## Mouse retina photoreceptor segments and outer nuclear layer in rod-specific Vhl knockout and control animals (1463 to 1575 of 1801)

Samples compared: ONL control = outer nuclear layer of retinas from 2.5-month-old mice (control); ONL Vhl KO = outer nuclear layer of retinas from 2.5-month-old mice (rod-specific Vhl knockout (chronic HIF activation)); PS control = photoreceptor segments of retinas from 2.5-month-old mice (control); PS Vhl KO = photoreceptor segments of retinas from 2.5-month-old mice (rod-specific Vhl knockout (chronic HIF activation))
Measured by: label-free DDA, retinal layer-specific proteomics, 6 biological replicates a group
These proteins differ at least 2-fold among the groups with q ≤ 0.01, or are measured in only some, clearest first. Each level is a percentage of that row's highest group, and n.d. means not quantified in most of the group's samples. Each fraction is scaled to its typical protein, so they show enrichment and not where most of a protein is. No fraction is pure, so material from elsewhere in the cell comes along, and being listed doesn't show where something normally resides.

gene	accession	name	ONL control	ONL Vhl KO	PS control	PS Vhl KO
Akap9	Q70FJ1	A-kinase anchor protein 9	42	52	96	100
Pum3	Q8BKS9	Pumilio homolog 3	100	77	37	33
Pitpnb	P53811	Phosphatidylinositol transfer protein beta isoform	40	45	100	88
Eml1	Q05BC3	Echinoderm microtubule-associated protein-like 1	46	45	83	100
Dync2li1	Q8K0T2	Cytoplasmic dynein 2 light intermediate chain 1	43	47	90	100
Mpdu1	Q9R0Q9	Mannose-P-dolichol utilization defect 1 protein	100	92	52	45
Baz1b	Q9Z277	Tyrosine-protein kinase BAZ1B	100	86	49	41
Decr1	Q9CQ62	2,4-dienoyl-CoA reductase [(3E)-enoyl-CoA-producing], mitochondrial	59	47	100	93
Ckap4	Q8BMK4	Cytoskeleton-associated protein 4	93	100	37	49
Ppa2	Q91VM9	Inorganic pyrophosphatase 2, mitochondrial	50	45	100	91
Rasgrf2	P70392	Ras-specific guanine nucleotide-releasing factor 2	48	44	99	100
Atp1b2	P14231	Sodium/potassium-transporting ATPase subunit beta-2	48	46	92	100
Sart3	Q9JLI8	Spliceosome associated factor 3, U4/U6 recycling protein	90	100	49	47
Nipbl	Q6KCD5	Nipped-B-like protein	90	100	36	35
Rab24	P35290	Ras-related protein Rab-24	30	34	94	100
Crym	O54983	Ketimine reductase mu-crystallin	89	100	45	46
Ndufaf4	Q9D1H6	NADH dehydrogenase [ubiquinone] 1 alpha subcomplex assembly factor 4	n.d.	n.d.	100	14
Shoc2	O88520	Leucine-rich repeat protein SHOC-2	71	100	34	24
Gigyf2	Q6Y7W8	GRB10-interacting GYF protein 2	19	n.d.	100	44
Fabp7	P51880	Fatty acid-binding protein, brain	26	59	34	100
Dync1i2	O88487	Cytoplasmic dynein 1 intermediate chain 2	52	47	100	98
Lig1	P37913	DNA ligase 1	100	84	44	35
Dlg2	Q91XM9	Disks large homolog 2	100	46	n.d.	13
Clpp	O88696	ATP-dependent Clp protease proteolytic subunit, mitochondrial	n.d.	25	94	100
Mif	P34884	Macrophage migration inhibitory factor	35	64	72	100
Pogz	Q8BZH4	Pogo transposable element with ZNF domain	100	97	42	50
Ddx3x	Q62167	ATP-dependent RNA helicase DDX3X	46	60	75	100
Tppp	Q7TQD2	Tubulin polymerization-promoting protein	98	100	68	19
Nploc4	P60670	Nuclear protein localization protein 4 homolog	100	100	46	46
Nvl	Q9DBY8	Nuclear valosin-containing protein-like	34	50	94	100
Spag7	Q7TNE3	Sperm-associated antigen 7	81	100	49	48
Lztfl1	Q9JHQ5	Leucine zipper transcription factor-like protein 1	19	39	100	73
Slc3a2	P10852	Amino acid transporter heavy chain SLC3A2	100	92	46	50
Gapvd1	Q6PAR5	GTPase-activating protein and VPS9 domain-containing protein 1	35	63	93	100
Lrrc47	Q505F5	Leucine-rich repeat-containing protein 47	55	100	30	28
Cnot3	Q8K0V4	CCR4-NOT transcription complex subunit 3	33	26	94	100
Yars1	Q91WQ3	Tyrosine--tRNA ligase, cytoplasmic	50	52	97	100
Gnb2	P62880	Guanine nucleotide-binding protein G(I)/G(S)/G(T) subunit beta-2	92	100	32	32
Map2k6	P70236	Dual specificity mitogen-activated protein kinase kinase 6	100	89	48	53
Pfkm	P47857	ATP-dependent 6-phosphofructokinase, muscle type	100	99	42	60
Tars3	Q8BLY2	Threonine--tRNA ligase 2, cytoplasmic	37	28	84	100
Lpcat2	Q8BYI6	Lysophosphatidylcholine acyltransferase 2	43	35	92	100
Mindy1	Q76LS9	Ubiquitin carboxyl-terminal hydrolase MINDY-1	33	54	100	97
Asf1a	Q9CQE6	Histone chaperone ASF1A	100	71	39	52
Aqr	Q8CFQ3	RNA helicase aquarius	97	100	35	32
Plekha7	Q3UIL6	Pleckstrin homology domain-containing family A member 7	100	91	56	43
Rps19	Q9CZX8	Small ribosomal subunit protein eS19	39	56	88	100
Gale	Q8R059	UDP-glucose 4-epimerase	100	41	26	42
Hkdc1	Q91W97	Hexokinase HKDC1	36	50	100	29
Pals1	Q9JLB2	Protein PALS1	100	90	38	36
Lnpk	Q7TQ95	Endoplasmic reticulum junction formation protein lunapark	n.d.	41	99	100
Septin11	Q8C1B7	Septin-11	98	100	44	49
Nit2	Q9JHW2	Omega-amidase NIT2	56	48	100	94
Xiap	Q60989	E3 ubiquitin-protein ligase XIAP	38	31	80	100
Rps7	P62082	Small ribosomal subunit protein eS7	43	60	100	98
Hadh	Q61425	Hydroxyacyl-coenzyme A dehydrogenase, mitochondrial	29	43	100	80
Slc25a20	Q9Z2Z6	Mitochondrial carnitine/acylcarnitine carrier protein	40	33	100	89
Npc1	O35604	NPC intracellular cholesterol transporter 1	94	100	30	41
Pak1ip1	Q9DCE5	p21-activated protein kinase-interacting protein 1	98	100	49	45
Gspt1	Q8R050	Eukaryotic peptide chain release factor GTP-binding subunit ERF3A	61	39	100	94
Map2k2	Q63932	Dual specificity mitogen-activated protein kinase kinase 2	48	45	91	100
Supt16h	Q920B9	FACT complex subunit SPT16	97	100	47	47
Abce1	P61222	ATP-binding cassette sub-family E member 1	64	45	99	100
Kpna1	Q60960	Importin subunit alpha-5	46	36	88	100
Pacs1	Q8K212	Phosphofurin acidic cluster sorting protein 1	53	46	90	100
Rexo2	Q9D8S4	Oligoribonuclease, mitochondrial	21	59	100	83
Arhgap1	Q5FWK3	Rho GTPase-activating protein 1	31	35	67	100
Rbm19	Q8R3C6	Probable RNA-binding protein 19	100	65	41	33
Sephs2	P97364	Selenide, water dikinase 2	96	100	55	38
Fam98a	Q3TJZ6	Protein FAM98A	41	44	97	100
Dnaja4	Q9JMC3	DnaJ homolog subfamily A member 4	54	48	98	100
Cdk5rap3	Q99LM2	CDK5 regulatory subunit-associated protein 3	71	27	100	84
Srp54	P14576	Signal recognition particle subunit SRP54	50	50	91	100
Dnm1l	Q8K1M6	Dynamin-1-like protein	53	47	100	84
Padi2	Q08642	Protein-arginine deiminase type-2	100	79	54	49
Prp4k	Q61136	Serine/threonine-protein kinase PRP4 homolog	100	93	45	40
Tubb3	Q9ERD7	Tubulin beta-3 chain	66	47	100	68
Atp6ap2	Q9CYN9	Renin receptor	71	100	37	48
Nup210	Q9QY81	Nuclear pore membrane glycoprotein 210	55	42	94	100
Acot9	Q9R0X4	Acyl-coenzyme A thioesterase 9, mitochondrial	23	n.d.	100	52
Ctsb	P10605	Cathepsin B	100	99	41	62
Pde4dip	Q80YT7	Myomegalin	64	25	80	100
Nectin1	Q9JKF6	Nectin-1	85	100	34	50
Sirpa	P97797	Tyrosine-protein phosphatase non-receptor type substrate 1	100	73	33	47
Fabp12	Q9DAK4	Fatty acid-binding protein 12	31	31	100	86
Chmp2a	Q9DB34	Charged multivesicular body protein 2a	46	100	29	52
Crip2	Q9DCT8	Cysteine-rich protein 2	92	100	33	52
Nup58	Q8R332	Nucleoporin p58/p45	100	68	25	24
Q8K039	Q8K039	Uncharacterized protein KIAA1143 homolog	93	100	44	30
Pfkp	Q9WUA3	ATP-dependent 6-phosphofructokinase, platelet type	36	56	65	100
Tpm2	P58774	Tropomyosin beta chain	57	100	20	23
Lca5	Q80ST9	Lebercilin	53	40	96	100
Slc25a10	Q9QZD8	Mitochondrial dicarboxylate carrier	46	40	100	98
Polr2e	Q80UW8	DNA-directed RNA polymerases I, II, and III subunit RPABC1	68	100	31	32
Xpo7	Q9EPK7	Exportin-7	100	97	52	46
Rplp1	P47955	Large ribosomal subunit protein P1	39	35	100	65
Gpx1	P11352	Glutathione peroxidase 1	76	40	100	85
Pard6b	Q9JK83	Partitioning defective 6 homolog beta	53	44	85	100
Slmap	Q3URD3	Sarcolemmal membrane-associated protein	100	84	56	49
Dip2b	Q3UH60	Disco-interacting protein 2 homolog B	48	47	90	100
Chchd6	Q91VN4	MICOS complex subunit Mic25	44	57	100	96
Csad	Q9DBE0	Cysteine sulfinic acid decarboxylase	100	83	29	26
Thoc6	Q5U4D9	THO complex subunit 6 homolog	70	100	48	51
Nap1l4	Q78ZA7	Nucleosome assembly protein 1-like 4	53	49	95	100
Glmn	Q8BZM1	Glomulin	47	48	100	86
Copg1	Q9QZE5	Coatomer subunit gamma-1	97	100	46	48
Nudcd1	Q6PIP5	NudC domain-containing protein 1	100	67	45	33
Dbnl	Q62418	Drebrin-like protein	100	95	40	36
Ngdn	Q9DB96	Neuroguidin	88	100	34	39
Hmgcs1	Q8JZK9	Hydroxymethylglutaryl-CoA synthase, cytoplasmic	100	79	31	49
Rpl6	P47911	Large ribosomal subunit protein eL6	47	46	97	100
Rps10	P63325	Small ribosomal subunit protein eS10	40	47	100	76
Spats2	Q8K1N4	Spermatogenesis-associated serine-rich protein 2	53	43	82	100